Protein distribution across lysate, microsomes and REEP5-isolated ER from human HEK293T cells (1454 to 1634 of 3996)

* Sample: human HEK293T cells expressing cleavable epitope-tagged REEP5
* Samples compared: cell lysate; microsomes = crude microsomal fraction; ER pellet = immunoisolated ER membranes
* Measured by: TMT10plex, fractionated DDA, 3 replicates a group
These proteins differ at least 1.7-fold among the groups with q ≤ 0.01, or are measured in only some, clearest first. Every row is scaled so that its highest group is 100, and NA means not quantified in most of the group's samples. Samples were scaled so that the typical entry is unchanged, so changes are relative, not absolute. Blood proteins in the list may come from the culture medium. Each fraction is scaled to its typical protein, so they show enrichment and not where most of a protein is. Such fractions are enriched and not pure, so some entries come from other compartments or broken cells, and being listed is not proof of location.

CPSF6 (Cleavage and polyadenylation specificity factor subunit 6): cell lysate = 100, microsomes = 81, ER pellet = 27; MAN2B1 (Lysosomal alpha-mannosidase): cell lysate = 29, microsomes = 45, ER pellet = 100; RBMXL1 (RNA binding motif protein, X-linked-like-1): cell lysate = 14, microsomes = 100, ER pellet = 23; CTR9 (RNA polymerase-associated protein CTR9 homolog): cell lysate = 32, microsomes = 25, ER pellet = 100; UBXN1 (UBX domain-containing protein 1): cell lysate = 50, microsomes = 100, ER pellet = 29; LIFR (Leukemia inhibitory factor receptor): cell lysate = 25, microsomes = 23, ER pellet = 100; SUCLA2 (Succinate--CoA ligase [ADP-forming] subunit beta, mitochondrial): cell lysate = 100, microsomes = 29, ER pellet = 25; SMAD4 (Mothers against decapentaplegic homolog 4): cell lysate = 100, microsomes = 63, ER pellet = 29; RPL10A (Large ribosomal subunit protein uL1): cell lysate = 18, microsomes = 100, ER pellet = 18; RPL17 (Large ribosomal subunit protein uL22): cell lysate = 24, microsomes = 100, ER pellet = 18; USP47 (Ubiquitin carboxyl-terminal hydrolase 47): cell lysate = 100, microsomes = 74, ER pellet = 28; AIP (AH receptor-interacting protein): cell lysate = 100, microsomes = 70, ER pellet = 33; QRSL1 (Glutamyl-tRNA(Gln) amidotransferase subunit A, mitochondrial): cell lysate = 100, microsomes = 21, ER pellet = 13; COQ9 (Ubiquinone biosynthesis protein COQ9, mitochondrial): cell lysate = 100, microsomes = 24, ER pellet = 18; ERBB2 (Receptor tyrosine-protein kinase erbB-2): cell lysate = 24, microsomes = 51, ER pellet = 100; GGA3 (ADP-ribosylation factor-binding protein GGA3): cell lysate = 100, microsomes = 48, ER pellet = 26; DHX34 (Probable ATP-dependent RNA helicase DHX34): cell lysate = 100, microsomes = 79, ER pellet = 30; STARD3NL (STARD3 N-terminal-like protein): cell lysate = 27, microsomes = 45, ER pellet = 100; TRAF7 (E3 ubiquitin-protein ligase TRAF7): cell lysate = 28, microsomes = 28, ER pellet = 100; ZNF624 (Zinc finger protein 624): cell lysate = 22, microsomes = 42, ER pellet = 100; MECOM (Histone-lysine N-methyltransferase MECOM): cell lysate = 30, microsomes = 41, ER pellet = 100; ACSS2 (Acetyl-coenzyme A synthetase, cytoplasmic): cell lysate = 100, microsomes = 66, ER pellet = 28; CNNM4 (Metal transporter CNNM4): cell lysate = 19, microsomes = 39, ER pellet = 100; DLST (Dihydrolipoyllysine-residue succinyltransferase component of 2-oxoglutarate dehydrogenase complex, mitochondrial): cell lysate = 100, microsomes = 44, ER pellet = 23; EME1 (Structure-specific endonuclease subunit EME1): cell lysate = 26, microsomes = 34, ER pellet = 100; ARF4 (ADP-ribosylation factor 4): cell lysate = 27, microsomes = 40, ER pellet = 100; CUSTOS (Protein CUSTOS): cell lysate = 100, microsomes = 88, ER pellet = 21.
DDX39A (ATP-dependent RNA helicase DDX39A): cell lysate = 100, microsomes = 68, ER pellet = 28; RPL32 (Large ribosomal subunit protein eL32): cell lysate = 17, microsomes = 100, ER pellet = 50; RPL6 (Large ribosomal subunit protein eL6): cell lysate = 16, microsomes = 100, ER pellet = 20; MAP4K3 (Mitogen-activated protein kinase kinase kinase kinase 3): cell lysate = 80, microsomes = 100, ER pellet = 21; TET2 (Methylcytosine dioxygenase TET2): cell lysate = 32, microsomes = 39, ER pellet = 100; GMPR2 (GMP reductase 2): cell lysate = 100, microsomes = 75, ER pellet = 30; XBP1 (X-box-binding protein 1): cell lysate = 27, microsomes = 41, ER pellet = 100; ZNRF3 (E3 ubiquitin-protein ligase ZNRF3): cell lysate = 27, microsomes = 30, ER pellet = 100; ZNF761 (Zinc finger protein 761): cell lysate = 23, microsomes = 44, ER pellet = 100; TXN2 (Thioredoxin, mitochondrial): cell lysate = 100, microsomes = 26, ER pellet = 22; ANKZF1 (tRNA endonuclease ANKZF1): cell lysate = 100, microsomes = 71, ER pellet = 30; RHBDF2 (Inactive rhomboid protein 2): cell lysate = 28, microsomes = 39, ER pellet = 100; BLZF1 (Golgin-45): cell lysate = 32, microsomes = 66, ER pellet = 100; RPL7A (Large ribosomal subunit protein eL8): cell lysate = 16, microsomes = 100, ER pellet = 20; SRSF4 (Serine/arginine-rich splicing factor 4): cell lysate = 26, microsomes = 100, ER pellet = 22; SREBF1 (Sterol regulatory element-binding protein 1): cell lysate = 30, microsomes = 34, ER pellet = 100; RPL28 (Large ribosomal subunit protein eL28): cell lysate = 18, microsomes = 100, ER pellet = 27; RPL35A (Large ribosomal subunit protein eL33): cell lysate = 11, microsomes = 100, ER pellet = 14; TCP1 (T-complex protein 1 subunit alpha): cell lysate = 63, microsomes = 100, ER pellet = 31; BLVRA (Biliverdin reductase A): cell lysate = 100, microsomes = 63, ER pellet = 28; SAYSD1 (SAYSvFN domain-containing protein 1): cell lysate = 26, microsomes = 52, ER pellet = 100; UQCRQ (Cytochrome b-c1 complex subunit 8): cell lysate = 30, microsomes = 20, ER pellet = 100; EMB (Embigin): cell lysate = 16, microsomes = 41, ER pellet = 100; PKP2 (Plakophilin-2): cell lysate = 26, microsomes = 39, ER pellet = 100; MTHFR (Methylenetetrahydrofolate reductase (NADPH)): cell lysate = 26, microsomes = 51, ER pellet = 100; CALCOCO2 (Calcium-binding and coiled-coil domain-containing protein 2): cell lysate = 27, microsomes = 31, ER pellet = 100; CCHCR1 (Coiled-coil alpha-helical rod protein 1): cell lysate = 31, microsomes = 49, ER pellet = 100.
WARS1 (Tryptophan--tRNA ligase, cytoplasmic): cell lysate = 100, microsomes = 66, ER pellet = 30; SCP2 (Sterol carrier protein 2): cell lysate = 22, microsomes = 81, ER pellet = 100; INSR (Insulin receptor): cell lysate = 22, microsomes = 40, ER pellet = 100; PDE6D (Retinal rod rhodopsin-sensitive cGMP 3',5'-cyclic phosphodiesterase subunit delta): cell lysate = 100, microsomes = 61, ER pellet = 25; DDX39B (Spliceosome RNA helicase DDX39B): cell lysate = 100, microsomes = 68, ER pellet = 29; RAB5C (Ras-related protein Rab-5C): cell lysate = 26, microsomes = 41, ER pellet = 100; MGAT4B (Alpha-1,3-mannosyl-glycoprotein 4-beta-N-acetylglucosaminyltransferase B): cell lysate = 27, microsomes = 40, ER pellet = 100; PAG1 (Phosphoprotein associated with glycosphingolipid-enriched microdomains 1): cell lysate = 24, microsomes = 50, ER pellet = 100; ITGA4 (Integrin alpha-4): cell lysate = 24, microsomes = 55, ER pellet = 100; SETMAR (Histone-lysine N-methyltransferase SETMAR): cell lysate = 100, microsomes = 86, ER pellet = 32; IARS1 (Isoleucine--tRNA ligase, cytoplasmic): cell lysate = 60, microsomes = 100, ER pellet = 28; ETFA (Electron transfer flavoprotein subunit alpha, mitochondrial): cell lysate = 100, microsomes = 30, ER pellet = 26; NEU1 (Sialidase-1): cell lysate = 28, microsomes = 47, ER pellet = 100; SNRPA (U1 small nuclear ribonucleoprotein A): cell lysate = 82, microsomes = 100, ER pellet = 27; UBE2Z (Ubiquitin-conjugating enzyme E2 Z): cell lysate = 31, microsomes = 32, ER pellet = 100; NPM1 (Nucleophosmin): cell lysate = 75, microsomes = 100, ER pellet = 17; ALS2 (Alsin): cell lysate = 32, microsomes = 33, ER pellet = 100; RPL7 (Large ribosomal subunit protein uL30): cell lysate = 18, microsomes = 100, ER pellet = 24; RPL18 (Large ribosomal subunit protein eL18): cell lysate = 21, microsomes = 100, ER pellet = 25; UBE2V2 (Ubiquitin-conjugating enzyme E2 variant 2): cell lysate = 100, microsomes = 67, ER pellet = 31; DCPS (m7GpppX diphosphatase): cell lysate = 100, microsomes = 60, ER pellet = 32; CPSF7 (Cleavage and polyadenylation specificity factor subunit 7): cell lysate = 100, microsomes = 60, ER pellet = 29; ABCG2 (Broad substrate specificity ATP-binding cassette transporter ABCG2): cell lysate = 23, microsomes = 57, ER pellet = 100; KLRG2 (Killer cell lectin-like receptor subfamily G member 2): cell lysate = 22, microsomes = 46, ER pellet = 100; FLVCR1 (Choline/ethanolamine transporter FLVCR1): cell lysate = 21, microsomes = 54, ER pellet = 100; FOXK1 (Forkhead box protein K1): cell lysate = 100, microsomes = 71, ER pellet = 30; STX6 (Syntaxin-6): cell lysate = 27, microsomes = 85, ER pellet = 100.
SLAIN2 (SLAIN motif-containing protein 2): cell lysate = 100, microsomes = 58, ER pellet = 27; FUT11 (GDP-fucose protein O-fucosyltransferase 4): cell lysate = 18, microsomes = 23, ER pellet = 100; ECD (Protein ecdysoneless homolog): cell lysate = 100, microsomes = 90, ER pellet = 33; ECI2 (Enoyl-CoA delta isomerase 2): cell lysate = 28, microsomes = 39, ER pellet = 100; CUTA (Protein CutA): cell lysate = 37, microsomes = 32, ER pellet = 100; STK25 (Serine/threonine-protein kinase 25): cell lysate = 100, microsomes = 70, ER pellet = 30; FAM219B (Protein FAM219B): cell lysate = 24, microsomes = 100, ER pellet = 98; HP1BP3 (Heterochromatin protein 1-binding protein 3): cell lysate = 18, microsomes = 100, ER pellet = 26; NAA11 (N-alpha-acetyltransferase 11): cell lysate = 100, microsomes = 73, ER pellet = 27; DHX40 (Probable ATP-dependent RNA helicase DHX40): cell lysate = 100, microsomes = 73, ER pellet = 33; RPS15 (Small ribosomal subunit protein uS19): cell lysate = 14, microsomes = 100, ER pellet = 24; HIRA (Protein HIRA): cell lysate = 30, microsomes = 47, ER pellet = 100; SETD7 (Histone-lysine N-methyltransferase SETD7): cell lysate = 34, microsomes = 39, ER pellet = 100; LDLR (Low-density lipoprotein receptor): cell lysate = 28, microsomes = 72, ER pellet = 100; RPL4 (Large ribosomal subunit protein uL4): cell lysate = 23, microsomes = 100, ER pellet = 22; DPY19L1 (Protein C-mannosyl-transferase DPY19L1): cell lysate = 35, microsomes = 32, ER pellet = 100; LANCL2 (LanC-like protein 2): cell lysate = 31, microsomes = 34, ER pellet = 100; RPS14 (Small ribosomal subunit protein uS11): cell lysate = 19, microsomes = 100, ER pellet = 30; PCDH7 (Protocadherin-7): cell lysate = 32, microsomes = 66, ER pellet = 100; NDFIP1 (NEDD4 family-interacting protein 1): cell lysate = 30, microsomes = 45, ER pellet = 100; ARPC3 (Actin-related protein 2/3 complex subunit 3): cell lysate = 33, microsomes = 38, ER pellet = 100; MTCH1 (Mitochondrial carrier homolog 1): cell lysate = 15, microsomes = 100, ER pellet = 17; LRP1 (Prolow-density lipoprotein receptor-related protein 1): cell lysate = 28, microsomes = 73, ER pellet = 100; SLC19A1 (Reduced folate transporter): cell lysate = 21, microsomes = 61, ER pellet = 100; MARCKSL1 (MARCKS-related protein): cell lysate = 29, microsomes = 100, ER pellet = 45; RPL37A (Large ribosomal subunit protein eL43): cell lysate = 17, microsomes = 100, ER pellet = 27; NASP (Nuclear autoantigenic sperm protein): cell lysate = 100, microsomes = 52, ER pellet = 26.
PARK7 (Parkinson disease protein 7): cell lysate = 100, microsomes = 69, ER pellet = 32; PWP1 (Periodic tryptophan protein 1 homolog): cell lysate = 30, microsomes = 100, ER pellet = 22; DKC1 (H/ACA ribonucleoprotein complex subunit DKC1): cell lysate = 43, microsomes = 100, ER pellet = 19; CAP1 (Adenylyl cyclase-associated protein 1): cell lysate = 100, microsomes = 82, ER pellet = 32; UBAP2 (Ubiquitin-associated protein 2): cell lysate = 100, microsomes = 58, ER pellet = 29; STRIP1 (Striatin-interacting protein 1): cell lysate = 28, microsomes = 76, ER pellet = 100; PRKCQ (Protein kinase C theta type): cell lysate = 25, microsomes = 100, ER pellet = 77; NDRG3 (Protein NDRG3): cell lysate = 33, microsomes = 40, ER pellet = 100; FANCI (Fanconi anemia group I protein): cell lysate = 34, microsomes = 26, ER pellet = 100; MED20 (Mediator of RNA polymerase II transcription subunit 20): cell lysate = 100, microsomes = 90, ER pellet = 32; GBF1 (Golgi-specific brefeldin A-resistance guanine nucleotide exchange factor 1): cell lysate = 24, microsomes = 54, ER pellet = 100; GEMIN2 (Gem-associated protein 2): cell lysate = 32, microsomes = 100, ER pellet = 35; MORF4L1 (Mortality factor 4-like protein 1): cell lysate = 100, microsomes = 93, ER pellet = 30; CDC73 (Parafibromin): cell lysate = 100, microsomes = 65, ER pellet = 29; PRKCE (Protein kinase C epsilon type): cell lysate = 28, microsomes = 86, ER pellet = 100; RAB5B (Ras-related protein Rab-5B): cell lysate = 27, microsomes = 41, ER pellet = 100; CSPG4 (Chondroitin sulfate proteoglycan 4): cell lysate = 26, microsomes = 33, ER pellet = 100; TTC14 (Tetratricopeptide repeat protein 14): cell lysate = 33, microsomes = 34, ER pellet = 100; MOB4 (MOB-like protein phocein): cell lysate = 26, microsomes = 56, ER pellet = 100; GLMN (Glomulin): cell lysate = 100, microsomes = 55, ER pellet = 33; PRDX3 (Thioredoxin-dependent peroxide reductase, mitochondrial): cell lysate = 100, microsomes = 21, ER pellet = 21; PRKRA (Interferon-inducible double-stranded RNA-dependent protein kinase activator A): cell lysate = 21, microsomes = 100, ER pellet = 54; ETNK2 (Ethanolamine kinase 2): cell lysate = 28, microsomes = 29, ER pellet = 100; NME3 (Nucleoside diphosphate kinase 3): cell lysate = 36, microsomes = 38, ER pellet = 100; SRM (Spermidine synthase): cell lysate = 29, microsomes = 27, ER pellet = 100; SMN1 (Survival motor neuron protein): cell lysate = 34, microsomes = 100, ER pellet = 46; UBE2R2 (Ubiquitin-conjugating enzyme E2 R2): cell lysate = 100, microsomes = 54, ER pellet = 26.
ZEB1 (Zinc finger E-box-binding homeobox 1): cell lysate = 100, microsomes = 60, ER pellet = 31; VPS25 (Vacuolar protein-sorting-associated protein 25): cell lysate = 100, microsomes = 83, ER pellet = 31; SLIT2 (Slit homolog 2 protein): cell lysate = 31, microsomes = 41, ER pellet = 100; PEX1 (Peroxisomal ATPase PEX1): cell lysate = 31, microsomes = 43, ER pellet = 100; PRTFDC1 (Phosphoribosyltransferase domain-containing protein 1): cell lysate = 100, microsomes = 87, ER pellet = 34; MKRN1 (E3 ubiquitin-protein ligase makorin-1): cell lysate = 25, microsomes = 100, ER pellet = 33; SLC7A6OS (Probable RNA polymerase II nuclear localization protein SLC7A6OS): cell lysate = 42, microsomes = 24, ER pellet = 100; MDH2 (Malate dehydrogenase, mitochondrial): cell lysate = 100, microsomes = 33, ER pellet = 25; MERTK (Tyrosine-protein kinase Mer): cell lysate = 27, microsomes = 61, ER pellet = 100; SYNCRIP (Heterogeneous nuclear ribonucleoprotein Q): cell lysate = 58, microsomes = 100, ER pellet = 25; CAPZA2 (F-actin-capping protein subunit alpha-2): cell lysate = 70, microsomes = 100, ER pellet = 28; MAP1S (Microtubule-associated protein 1S): cell lysate = 100, microsomes = 74, ER pellet = 34; MARF1 (Meiosis regulator and mRNA stability factor 1): cell lysate = 32, microsomes = 32, ER pellet = 100; KIF21A (Kinesin-like protein KIF21A): cell lysate = 100, microsomes = 60, ER pellet = 33; GEMIN5 (Gem-associated protein 5): cell lysate = 42, microsomes = 100, ER pellet = 31; TMEM185B (Transmembrane protein 185B): cell lysate = 29, microsomes = 61, ER pellet = 100; LRP2 (Low-density lipoprotein receptor-related protein 2): cell lysate = 25, microsomes = 48, ER pellet = 100; BTBD2 (BTB/POZ domain-containing protein 2): cell lysate = 34, microsomes = 100, ER pellet = 68; RELA (Transcription factor p65): cell lysate = 100, microsomes = 54, ER pellet = 33; NDUFA5 (NADH dehydrogenase [ubiquinone] 1 alpha subcomplex subunit 5): cell lysate = 100, microsomes = 17, ER pellet = 28; CLPP (ATP-dependent Clp protease proteolytic subunit, mitochondrial): cell lysate = 100, microsomes = 30, ER pellet = 22; CSPG5 (Chondroitin sulfate proteoglycan 5): cell lysate = 28, microsomes = 45, ER pellet = 100; ASPM (Abnormal spindle-like microcephaly-associated protein): cell lysate = 25, microsomes = 86, ER pellet = 100; TMEM181 (Transmembrane protein 181): cell lysate = 25, microsomes = 45, ER pellet = 100; TAOK3 (Serine/threonine-protein kinase TAO3): cell lysate = 35, microsomes = 47, ER pellet = 100; STAT5B (Signal transducer and activator of transcription 5B): cell lysate = 100, microsomes = 56, ER pellet = 30; ZNF92 (Zinc finger protein 92): cell lysate = 28, microsomes = 50, ER pellet = 100.
ZFYVE16 (Zinc finger FYVE domain-containing protein 16): cell lysate = 100, microsomes = 60, ER pellet = 30; LRFN1 (Leucine-rich repeat and fibronectin type III domain-containing protein 1): cell lysate = 28, microsomes = 66, ER pellet = 100; LLPH (Protein LLP homolog): cell lysate = 20, microsomes = 100, ER pellet = 23; ACOX3 (Peroxisomal acyl-coenzyme A oxidase 3): cell lysate = 25, microsomes = 54, ER pellet = 100; MECP2 (Methyl-CpG-binding protein 2): cell lysate = 35, microsomes = 100, ER pellet = 24; PRKAR2A (cAMP-dependent protein kinase type II-alpha regulatory subunit): cell lysate = 31, microsomes = 38, ER pellet = 100; CLCN7 (H(+)/Cl(-) exchange transporter 7): cell lysate = 33, microsomes = 77, ER pellet = 100; GPKOW (G-patch domain and KOW motifs-containing protein): cell lysate = 35, microsomes = 36, ER pellet = 100; IFRD1 (Interferon-related developmental regulator 1): cell lysate = 32, microsomes = 57, ER pellet = 100; ATP11A (Phospholipid-transporting ATPase IH): cell lysate = 23, microsomes = 72, ER pellet = 100; EIF1AY (Eukaryotic translation initiation factor 1A, Y-chromosomal): cell lysate = 100, microsomes = 99, ER pellet = 26; GID4 (Glucose-induced degradation protein 4 homolog): cell lysate = 27, microsomes = 43, ER pellet = 100; CCDC117 (Coiled-coil domain-containing protein 117): cell lysate = 100, microsomes = 81, ER pellet = 31; NEO1 (Neogenin): cell lysate = 29, microsomes = 44, ER pellet = 100; NUMBL (Numb-like protein): cell lysate = 33, microsomes = 31, ER pellet = 100; PSEN1 (Presenilin-1): cell lysate = 23, microsomes = 53, ER pellet = 100; TPT1 (Translationally-controlled tumor protein): cell lysate = 100, microsomes = 63, ER pellet = 27; CCDC138 (Coiled-coil domain-containing protein 138): cell lysate = 34, microsomes = 100, ER pellet = 78; DUS1L (tRNA-dihydrouridine(16/17) synthase [NAD(P)(+)]-like): cell lysate = 100, microsomes = 72, ER pellet = 31.